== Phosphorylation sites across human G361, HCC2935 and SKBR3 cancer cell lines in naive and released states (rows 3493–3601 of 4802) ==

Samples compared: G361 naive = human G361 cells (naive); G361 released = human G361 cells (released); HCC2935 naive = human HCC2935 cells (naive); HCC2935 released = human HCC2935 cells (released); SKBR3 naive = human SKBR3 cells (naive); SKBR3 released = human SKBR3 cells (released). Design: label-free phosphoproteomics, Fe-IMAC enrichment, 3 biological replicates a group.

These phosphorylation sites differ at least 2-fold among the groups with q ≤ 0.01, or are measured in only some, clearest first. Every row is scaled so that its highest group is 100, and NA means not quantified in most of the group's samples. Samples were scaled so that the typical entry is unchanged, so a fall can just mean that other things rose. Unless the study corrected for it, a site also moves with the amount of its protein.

• PTPN1 S118, Tyrosine-protein phosphatase non-receptor type 1 [P18031]	G361 naive = 77, G361 released = 93, HCC2935 naive = 100, HCC2935 released = 85, SKBR3 naive = 42, SKBR3 released = 68
• SRRM2 S1866, Serine/arginine repetitive matrix protein 2 [Q9UQ35]	G361 naive = 96, G361 released = 100, HCC2935 naive = 61, HCC2935 released = 34, SKBR3 naive = 48, SKBR3 released = 46
• KLC4 S565, Kinesin light chain 4 [Q9NSK0]	G361 naive = 37, G361 released = NA, HCC2935 naive = 100, HCC2935 released = NA, SKBR3 naive = 46, SKBR3 released = 49
• CDON S146, Cell adhesion molecule-related/down-regulated by oncogenes [Q4KMG0]	G361 naive = 58, G361 released = 52, HCC2935 naive = 88, HCC2935 released = 100, SKBR3 naive = 41, SKBR3 released = 48
• LMNA S5, Prelamin-A/C [P02545]	G361 naive = NA, G361 released = NA, HCC2935 naive = 97, HCC2935 released = 100, SKBR3 naive = 37, SKBR3 released = 45
• ZKSCAN1 S13, Zinc finger protein with KRAB and SCAN domains 1 [P17029]	G361 naive = 100, G361 released = 95, HCC2935 naive = 52, HCC2935 released = 45, SKBR3 naive = 62, SKBR3 released = 71
• ELFN2 S668, Protein phosphatase 1 regulatory subunit 29 [Q5R3F8]	G361 naive = NA, G361 released = NA, HCC2935 naive = 100, HCC2935 released = 56, SKBR3 naive = 31, SKBR3 released = NA
• PABIR2 S58, PABIR family member 2 [Q7Z309]	G361 naive = 63, G361 released = 53, HCC2935 naive = 100, HCC2935 released = 100, SKBR3 naive = 58, SKBR3 released = 46
• TRAFD1 S491, TRAF-type zinc finger domain-containing protein 1 [O14545]	G361 naive = NA, G361 released = NA, HCC2935 naive = NA, HCC2935 released = 38, SKBR3 naive = 72, SKBR3 released = 100
• USB1 S36, U6 snRNA phosphodiesterase 1 [Q9BQ65]	G361 naive = 46, G361 released = 45, HCC2935 naive = 100, HCC2935 released = 98, SKBR3 naive = NA, SKBR3 released = NA
• TCP11L1 S56, T-complex protein 11-like protein 1 [Q9NUJ3]	G361 naive = 31, G361 released = NA, HCC2935 naive = 31, HCC2935 released = 54, SKBR3 naive = 53, SKBR3 released = 100
• SHANK2 S446, SH3 and multiple ankyrin repeat domains protein 2 [Q9UPX8]	G361 naive = NA, G361 released = NA, HCC2935 naive = 93, HCC2935 released = 100, SKBR3 naive = 19, SKBR3 released = 18
• MAP7 S181, Ensconsin [Q14244]	G361 naive = NA, G361 released = NA, HCC2935 naive = 39, HCC2935 released = NA, SKBR3 naive = 75, SKBR3 released = 100
• PHACTR4 S464, Phosphatase and actin regulator 4 [Q8IZ21]	G361 naive = 48, G361 released = 35, HCC2935 naive = 91, HCC2935 released = 81, SKBR3 naive = 85, SKBR3 released = 100
• DMTN S289, Dematin [Q08495]	G361 naive = 100, G361 released = 90, HCC2935 naive = 38, HCC2935 released = 61, SKBR3 naive = NA, SKBR3 released = NA
• TOP2A S1495, DNA topoisomerase 2-alpha [P11388]	G361 naive = 47, G361 released = 33, HCC2935 naive = NA, HCC2935 released = NA, SKBR3 naive = 89, SKBR3 released = 100
• RPGR S961, X-linked retinitis pigmentosa GTPase regulator [Q92834]	G361 naive = 69, G361 released = 66, HCC2935 naive = 31, HCC2935 released = 35, SKBR3 naive = 75, SKBR3 released = 100
• CENPF T2949, Centromere protein F [P49454]	G361 naive = 55, G361 released = 42, HCC2935 naive = 90, HCC2935 released = 67, SKBR3 naive = 100, SKBR3 released = 89
• EI24 S326, Etoposide-induced protein 2.4 homolog [O14681]	G361 naive = 41, G361 released = 35, HCC2935 naive = 68, HCC2935 released = 72, SKBR3 naive = 74, SKBR3 released = 100
• POLR1G S490, DNA-directed RNA polymerase I subunit RPA34 [O15446]	G361 naive = NA, G361 released = 39, HCC2935 naive = NA, HCC2935 released = 36, SKBR3 naive = 90, SKBR3 released = 100
• PHF8 S880, Histone lysine demethylase PHF8 [Q9UPP1]	G361 naive = 56, G361 released = NA, HCC2935 naive = 43, HCC2935 released = NA, SKBR3 naive = 100, SKBR3 released = 100
• BPTF S1231, Nucleosome-remodeling factor subunit BPTF [Q12830]	G361 naive = 54, G361 released = 42, HCC2935 naive = 54, HCC2935 released = NA, SKBR3 naive = 100, SKBR3 released = 93
• GATAD2A S100, Transcriptional repressor p66-alpha [Q86YP4]	G361 naive = 97, G361 released = 100, HCC2935 naive = 37, HCC2935 released = 37, SKBR3 naive = 58, SKBR3 released = 67
• ARHGEF17 S735, Rho guanine nucleotide exchange factor 17 [Q96PE2]	G361 naive = 100, G361 released = 97, HCC2935 naive = 66, HCC2935 released = 100, SKBR3 naive = 49, SKBR3 released = 73
• HIRIP3 S87, HIRA-interacting protein 3 [Q9BW71]	G361 naive = 53, G361 released = 42, HCC2935 naive = 100, HCC2935 released = 71, SKBR3 naive = 48, SKBR3 released = 56
• NR2C2 S19, Nuclear receptor subfamily 2 group C member 2 [P49116]	G361 naive = 100, G361 released = 77, HCC2935 naive = NA, HCC2935 released = NA, SKBR3 naive = 40, SKBR3 released = 46
• C6orf132 T661, Uncharacterized protein C6orf132 [Q5T0Z8]	G361 naive = NA, G361 released = NA, HCC2935 naive = 100, HCC2935 released = 94, SKBR3 naive = NA, SKBR3 released = 31
• BET1L S9, BET1-like protein [Q9NYM9]	G361 naive = 59, G361 released = 52, HCC2935 naive = 75, HCC2935 released = 100, SKBR3 naive = 39, SKBR3 released = 31
• NUFIP2 S230, FMR1-interacting protein NUFIP2 [Q7Z417]	G361 naive = 31, G361 released = 30, HCC2935 naive = NA, HCC2935 released = NA, SKBR3 naive = NA, SKBR3 released = 100
• WDTC1 S511, WD and tetratricopeptide repeats protein 1 [Q8N5D0]	G361 naive = 67, G361 released = 63, HCC2935 naive = 87, HCC2935 released = 100, SKBR3 naive = 48, SKBR3 released = 51
• NCL S67, Nucleolin [P19338]	G361 naive = 62, G361 released = 59, HCC2935 naive = 48, HCC2935 released = 44, SKBR3 naive = 100, SKBR3 released = 94
• SNRPD2 S2, Small nuclear ribonucleoprotein Sm D2 [P62316]	G361 naive = 100, G361 released = 81, HCC2935 naive = 50, HCC2935 released = 58, SKBR3 naive = 41, SKBR3 released = 59
• KNL1 S32, Outer kinetochore KNL1 complex subunit KNL1 [Q8NG31]	G361 naive = 48, G361 released = 34, HCC2935 naive = 100, HCC2935 released = 78, SKBR3 naive = 57, SKBR3 released = 55
• TIMELESS S1149, Protein timeless homolog [Q9UNS1]	G361 naive = 42, G361 released = 46, HCC2935 naive = NA, HCC2935 released = 93, SKBR3 naive = 58, SKBR3 released = 100
• SLAIN2 S413, SLAIN motif-containing protein 2 [Q9P270]	G361 naive = 33, G361 released = NA, HCC2935 naive = 51, HCC2935 released = NA, SKBR3 naive = NA, SKBR3 released = 100
• USP47 S933, Ubiquitin carboxyl-terminal hydrolase 47 [Q96K76]	G361 naive = 64, G361 released = 44, HCC2935 naive = 86, HCC2935 released = 100, SKBR3 naive = 51, SKBR3 released = 52
• HELZ S1614, Probable helicase with zinc finger domain [P42694]	G361 naive = 85, G361 released = 100, HCC2935 naive = NA, HCC2935 released = 21, SKBR3 naive = 69, SKBR3 released = 89
• OXR1 S204, Oxidation resistance protein 1 [Q8N573]	G361 naive = 60, G361 released = NA, HCC2935 naive = 100, HCC2935 released = NA, SKBR3 naive = 39, SKBR3 released = 52
• IWS1 S289, Protein IWS1 homolog [Q96ST2]	G361 naive = 80, G361 released = 100, HCC2935 naive = 39, HCC2935 released = 42, SKBR3 naive = 57, SKBR3 released = 52
• ACAP2 S384, Arf-GAP with coiled-coil, ANK repeat and PH domain-containing protein 2 [Q15057]	G361 naive = 38, G361 released = 36, HCC2935 naive = 48, HCC2935 released = 38, SKBR3 naive = 100, SKBR3 released = 82
• WDFY3 S2278, WD repeat and FYVE domain-containing protein 3 [Q8IZQ1]	G361 naive = 74, G361 released = 100, HCC2935 naive = 32, HCC2935 released = 31, SKBR3 naive = 39, SKBR3 released = 38
• LUC7L2 S347, Putative RNA-binding protein Luc7-like 2 [Q9Y383]	G361 naive = 89, G361 released = 100, HCC2935 naive = NA, HCC2935 released = NA, SKBR3 naive = 37, SKBR3 released = 39
• ATAD2 S1190, ATPase family AAA domain-containing protein 2 [Q6PL18]	G361 naive = NA, G361 released = NA, HCC2935 naive = NA, HCC2935 released = NA, SKBR3 naive = 100, SKBR3 released = 20
• ARK2N S145, Protein ARK2N [Q96B23]	G361 naive = 100, G361 released = NA, HCC2935 naive = 90, HCC2935 released = 97, SKBR3 naive = 50, SKBR3 released = 43
• LYN S13, Tyrosine-protein kinase Lyn [P07948]	G361 naive = 37, G361 released = 41, HCC2935 naive = 83, HCC2935 released = 100, SKBR3 naive = NA, SKBR3 released = NA
• EXOC1 S470, Exocyst complex component 1 [Q9NV70]	G361 naive = 38, G361 released = 42, HCC2935 naive = 95, HCC2935 released = 100, SKBR3 naive = 44, SKBR3 released = 45
• SRRM2 S1083, Serine/arginine repetitive matrix protein 2 [Q9UQ35]	G361 naive = 78, G361 released = 100, HCC2935 naive = 54, HCC2935 released = 53, SKBR3 naive = 49, SKBR3 released = 41
• MLLT3 S483, Protein AF-9 [P42568]	G361 naive = 52, G361 released = 62, HCC2935 naive = 100, HCC2935 released = 93, SKBR3 naive = 39, SKBR3 released = 53
• DCAF12 S15, DDB1- and CUL4-associated factor 12 [Q5T6F0]	G361 naive = NA, G361 released = NA, HCC2935 naive = 43, HCC2935 released = 33, SKBR3 naive = 100, SKBR3 released = 78
• PYGO2 T302, Pygopus homolog 2 [Q9BRQ0]	G361 naive = 48, G361 released = 52, HCC2935 naive = 95, HCC2935 released = 100, SKBR3 naive = 64, SKBR3 released = 95
• EIF2B4 T86, Translation initiation factor eIF2B subunit delta [Q9UI10]	G361 naive = NA, G361 released = NA, HCC2935 naive = 41, HCC2935 released = NA, SKBR3 naive = 100, SKBR3 released = 77
• SMARCAD1 S79, SWI/SNF-related matrix-associated actin-dependent regulator of chromatin subfamily A containing DEAD/H box 1 [Q9H4L7]	G361 naive = 53, G361 released = 58, HCC2935 naive = 40, HCC2935 released = 50, SKBR3 naive = 75, SKBR3 released = 100
• RSF1 S604, Remodeling and spacing factor 1 [Q96T23]	G361 naive = 100, G361 released = 77, HCC2935 naive = 60, HCC2935 released = 62, SKBR3 naive = 40, SKBR3 released = NA
• MBP S16, Myelin basic protein [P02686]	G361 naive = 25, G361 released = 39, HCC2935 naive = 100, HCC2935 released = 85, SKBR3 naive = NA, SKBR3 released = NA
• TJAP1 S545, Tight junction-associated protein 1 [Q5JTD0]	G361 naive = 74, G361 released = 77, HCC2935 naive = 92, HCC2935 released = 100, SKBR3 naive = 44, SKBR3 released = 55
• NDE1 S282, Nuclear distribution protein nudE homolog 1 [Q9NXR1]	G361 naive = 38, G361 released = 36, HCC2935 naive = NA, HCC2935 released = 100, SKBR3 naive = 73, SKBR3 released = 70
• WDR62 S49, WD repeat-containing protein 62 [O43379]	G361 naive = 40, G361 released = 34, HCC2935 naive = 70, HCC2935 released = 62, SKBR3 naive = 79, SKBR3 released = 100
• TCEA3 S115, Transcription elongation factor A protein 3 [O75764]	G361 naive = NA, G361 released = 31, HCC2935 naive = 100, HCC2935 released = 80, SKBR3 naive = NA, SKBR3 released = NA
• MPHOSPH6 T147, M-phase phosphoprotein 6 [Q99547]	G361 naive = 67, G361 released = 36, HCC2935 naive = 100, HCC2935 released = 66, SKBR3 naive = NA, SKBR3 released = 86
• CPSF7 T203, Cleavage and polyadenylation specificity factor subunit 7 [Q8N684]	G361 naive = 72, G361 released = 64, HCC2935 naive = 100, HCC2935 released = 84, SKBR3 naive = 41, SKBR3 released = 50
• BOD1L1 S2501, Biorientation of chromosomes in cell division protein 1-like 1 [Q8NFC6]	G361 naive = 94, G361 released = 100, HCC2935 naive = 64, HCC2935 released = 82, SKBR3 naive = 38, SKBR3 released = 44
• ADSL S9, Adenylosuccinate lyase [P30566]	G361 naive = 48, G361 released = 54, HCC2935 naive = 84, HCC2935 released = 100, SKBR3 naive = 47, SKBR3 released = 43
• TALDO1 S237, Transaldolase [P37837]	G361 naive = 48, G361 released = 44, HCC2935 naive = 92, HCC2935 released = 100, SKBR3 naive = 67, SKBR3 released = 91
• EIF2A T5, Eukaryotic translation initiation factor 2A [Q9BY44]	G361 naive = 100, G361 released = 77, HCC2935 naive = NA, HCC2935 released = NA, SKBR3 naive = 32, SKBR3 released = NA
• LUZP1 S905, Leucine zipper protein 1 [Q86V48]	G361 naive = 100, G361 released = 87, HCC2935 naive = NA, HCC2935 released = 44, SKBR3 naive = NA, SKBR3 released = NA
• EML4 S94, Echinoderm microtubule-associated protein-like 4 [Q9HC35]	G361 naive = NA, G361 released = 32, HCC2935 naive = 88, HCC2935 released = 100, SKBR3 naive = NA, SKBR3 released = 78
• NEDD9 Y345, Enhancer of filamentation 1 [Q14511]	G361 naive = 61, G361 released = 40, HCC2935 naive = 92, HCC2935 released = 100, SKBR3 naive = 42, SKBR3 released = NA
• ANKLE2 S528, Ankyrin repeat and LEM domain-containing protein 2 [Q86XL3]	G361 naive = 36, G361 released = 35, HCC2935 naive = 100, HCC2935 released = 81, SKBR3 naive = 83, SKBR3 released = 41
• CSDE1 T761, Cold shock domain-containing protein E1 [O75534]	G361 naive = NA, G361 released = NA, HCC2935 naive = 34, HCC2935 released = NA, SKBR3 naive = 85, SKBR3 released = 100
• RANBP2/RGPD3/RGPD4/… S796, E3 SUMO-protein ligase RanBP2 [P49792]	G361 naive = 100, G361 released = 92, HCC2935 naive = 54, HCC2935 released = 47, SKBR3 naive = 49, SKBR3 released = 47
• THRAP3 S243, Thyroid hormone receptor-associated protein 3 [Q9Y2W1]	G361 naive = 96, G361 released = 100, HCC2935 naive = 49, HCC2935 released = 58, SKBR3 naive = 52, SKBR3 released = 59
• CCAR2 S675 and/or S678 and/or S681, Cell cycle and apoptosis regulator protein 2 [Q8N163]	G361 naive = 57, G361 released = 41, HCC2935 naive = 45, HCC2935 released = 51, SKBR3 naive = 84, SKBR3 released = 100
• USP36 S582, Ubiquitin carboxyl-terminal hydrolase 36 [Q9P275]	G361 naive = NA, G361 released = 43, HCC2935 naive = NA, HCC2935 released = NA, SKBR3 naive = 71, SKBR3 released = 100
• PSPC1 S477, Paraspeckle component 1 [Q8WXF1]	G361 naive = 100, G361 released = 85, HCC2935 naive = NA, HCC2935 released = 34, SKBR3 naive = 55, SKBR3 released = 54
• FCHO1 S585, F-BAR domain only protein 1 [O14526]	G361 naive = 50, G361 released = 100, HCC2935 naive = NA, HCC2935 released = NA, SKBR3 naive = 33, SKBR3 released = NA
• SP110 S248, Sp110 nuclear body protein [Q9HB58]	G361 naive = 49, G361 released = 79, HCC2935 naive = 34, HCC2935 released = NA, SKBR3 naive = 100, SKBR3 released = 60
• TOP2A S1449, DNA topoisomerase 2-alpha [P11388]	G361 naive = NA, G361 released = NA, HCC2935 naive = 51, HCC2935 released = 38, SKBR3 naive = 100, SKBR3 released = 56
• CTTN S261, Src substrate cortactin [Q14247]	G361 naive = 32, G361 released = 100, HCC2935 naive = NA, HCC2935 released = NA, SKBR3 naive = 13, SKBR3 released = NA
• RANBP3 S126, Ran-binding protein 3 [Q9H6Z4]	G361 naive = 58, G361 released = 46, HCC2935 naive = 96, HCC2935 released = 100, SKBR3 naive = 50, SKBR3 released = 53
• C2CD3 S728, C2 domain-containing protein 3 [Q4AC94]	G361 naive = NA, G361 released = NA, HCC2935 naive = NA, HCC2935 released = 100, SKBR3 naive = 40, SKBR3 released = 49
• NOP2 S786, 28S rRNA (cytosine(4447)-C(5))-methyltransferase [P46087]	G361 naive = 50, G361 released = 49, HCC2935 naive = 60, HCC2935 released = 50, SKBR3 naive = 79, SKBR3 released = 100
• LMNB1 T19, Lamin-B1 [P20700]	G361 naive = 64, G361 released = 62, HCC2935 naive = 89, HCC2935 released = 100, SKBR3 naive = 45, SKBR3 released = 42
• WDR44 T219, WD repeat-containing protein 44 [Q5JSH3]	G361 naive = 57, G361 released = 51, HCC2935 naive = 100, HCC2935 released = 96, SKBR3 naive = 46, SKBR3 released = 52
• CDCA3 S29, Cell division cycle-associated protein 3 [Q99618]	G361 naive = NA, G361 released = 32, HCC2935 naive = 100, HCC2935 released = NA, SKBR3 naive = 56, SKBR3 released = 85
• MEF2A S98, Myocyte-specific enhancer factor 2A [Q02078]	G361 naive = NA, G361 released = 100, HCC2935 naive = NA, HCC2935 released = 36, SKBR3 naive = NA, SKBR3 released = NA
• MCMBP S298, Mini-chromosome maintenance complex-binding protein [Q9BTE3]	G361 naive = 94, G361 released = 100, HCC2935 naive = 83, HCC2935 released = 72, SKBR3 naive = 41, SKBR3 released = 45
• ABL1 T781, Tyrosine-protein kinase ABL1 [P00519]	G361 naive = 99, G361 released = 100, HCC2935 naive = 45, HCC2935 released = 49, SKBR3 naive = NA, SKBR3 released = NA
• CHTOP T33, Chromatin target of PRMT1 protein [Q9Y3Y2]	G361 naive = 64, G361 released = 58, HCC2935 naive = 100, HCC2935 released = 90, SKBR3 naive = 50, SKBR3 released = 41
• EPS15L1 S593, Epidermal growth factor receptor substrate 15-like 1 [Q9UBC2]	G361 naive = 100, G361 released = 73, HCC2935 naive = 88, HCC2935 released = 80, SKBR3 naive = 53, SKBR3 released = 44
• ATF7IP S113, Activating transcription factor 7-interacting protein 1 [Q6VMQ6]	G361 naive = 99, G361 released = 100, HCC2935 naive = 52, HCC2935 released = 36, SKBR3 naive = 42, SKBR3 released = NA
• BAG3 S289, BAG family molecular chaperone regulator 3 [O95817]	G361 naive = 100, G361 released = 81, HCC2935 naive = 35, HCC2935 released = 44, SKBR3 naive = 36, SKBR3 released = 43
• LAMA1 S1535, Laminin subunit alpha-1 [P25391]	G361 naive = NA, G361 released = NA, HCC2935 naive = 61, HCC2935 released = 100, SKBR3 naive = 39, SKBR3 released = 39
• PPFIA1 S666, Liprin-alpha-1 [Q13136]	G361 naive = 60, G361 released = 54, HCC2935 naive = 100, HCC2935 released = 100, SKBR3 naive = 48, SKBR3 released = 48
• BBX S159, HMG box transcription factor BBX [Q8WY36]	G361 naive = 98, G361 released = 100, HCC2935 naive = 43, HCC2935 released = 77, SKBR3 naive = 33, SKBR3 released = NA
• CDR2L T157, Cerebellar degeneration-related protein 2-like [Q86X02]	G361 naive = NA, G361 released = NA, HCC2935 naive = 49, HCC2935 released = 72, SKBR3 naive = 80, SKBR3 released = 100
• GIGYF1 S638, GRB10-interacting GYF protein 1 [O75420]	G361 naive = 94, G361 released = 100, HCC2935 naive = NA, HCC2935 released = 35, SKBR3 naive = 67, SKBR3 released = 62
• CENPU S141, Centromere protein U [Q71F23]	G361 naive = 100, G361 released = 91, HCC2935 naive = 70, HCC2935 released = 63, SKBR3 naive = 41, SKBR3 released = 40
• ZNF609 S576, Zinc finger protein 609 [O15014]	G361 naive = 98, G361 released = 100, HCC2935 naive = 43, HCC2935 released = 54, SKBR3 naive = 76, SKBR3 released = 72
• MAP1B S2211, Microtubule-associated protein 1B [P46821]	G361 naive = 24, G361 released = 24, HCC2935 naive = 81, HCC2935 released = 100, SKBR3 naive = NA, SKBR3 released = NA
• POGZ S425, Pogo transposable element with ZNF domain [Q7Z3K3]	G361 naive = 88, G361 released = 100, HCC2935 naive = 47, HCC2935 released = 47, SKBR3 naive = 71, SKBR3 released = 75
• LDHA S310, L-lactate dehydrogenase A chain [P00338]	G361 naive = 57, G361 released = 46, HCC2935 naive = 60, HCC2935 released = 99, SKBR3 naive = 59, SKBR3 released = 100
• FANCD2 S592, Fanconi anemia group D2 protein [Q9BXW9]	G361 naive = 100, G361 released = 82, HCC2935 naive = 44, HCC2935 released = NA, SKBR3 naive = 37, SKBR3 released = 51
• ARFGEF3 S597, Brefeldin A-inhibited guanine nucleotide-exchange protein 3 [Q5TH69]	G361 naive = NA, G361 released = NA, HCC2935 naive = 16, HCC2935 released = 18, SKBR3 naive = 100, SKBR3 released = 52
• RPS27/RPS27L S27, Small ribosomal subunit protein eS27 [P42677]	G361 naive = 95, G361 released = 100, HCC2935 naive = 53, HCC2935 released = 46, SKBR3 naive = 50, SKBR3 released = 62
• WARS1 S467, Tryptophan--tRNA ligase, cytoplasmic [P23381]	G361 naive = 100, G361 released = 81, HCC2935 naive = 44, HCC2935 released = 56, SKBR3 naive = NA, SKBR3 released = 40
• RREB1 S1320, Ras-responsive element-binding protein 1 [Q92766]	G361 naive = 48, G361 released = 47, HCC2935 naive = 100, HCC2935 released = 65, SKBR3 naive = 44, SKBR3 released = 44
• WDR33 S1279, pre-mRNA 3' end processing protein WDR33 [Q9C0J8]	G361 naive = 100, G361 released = 66, HCC2935 naive = 46, HCC2935 released = 33, SKBR3 naive = 44, SKBR3 released = 34
• MAP3K7 S389, Mitogen-activated protein kinase kinase kinase 7 [O43318]	G361 naive = 50, G361 released = 36, HCC2935 naive = 83, HCC2935 released = 100, SKBR3 naive = 79, SKBR3 released = 89
• PRRC2C T1965, Protein PRRC2C [Q9Y520]	G361 naive = 34, G361 released = NA, HCC2935 naive = NA, HCC2935 released = NA, SKBR3 naive = 100, SKBR3 released = 69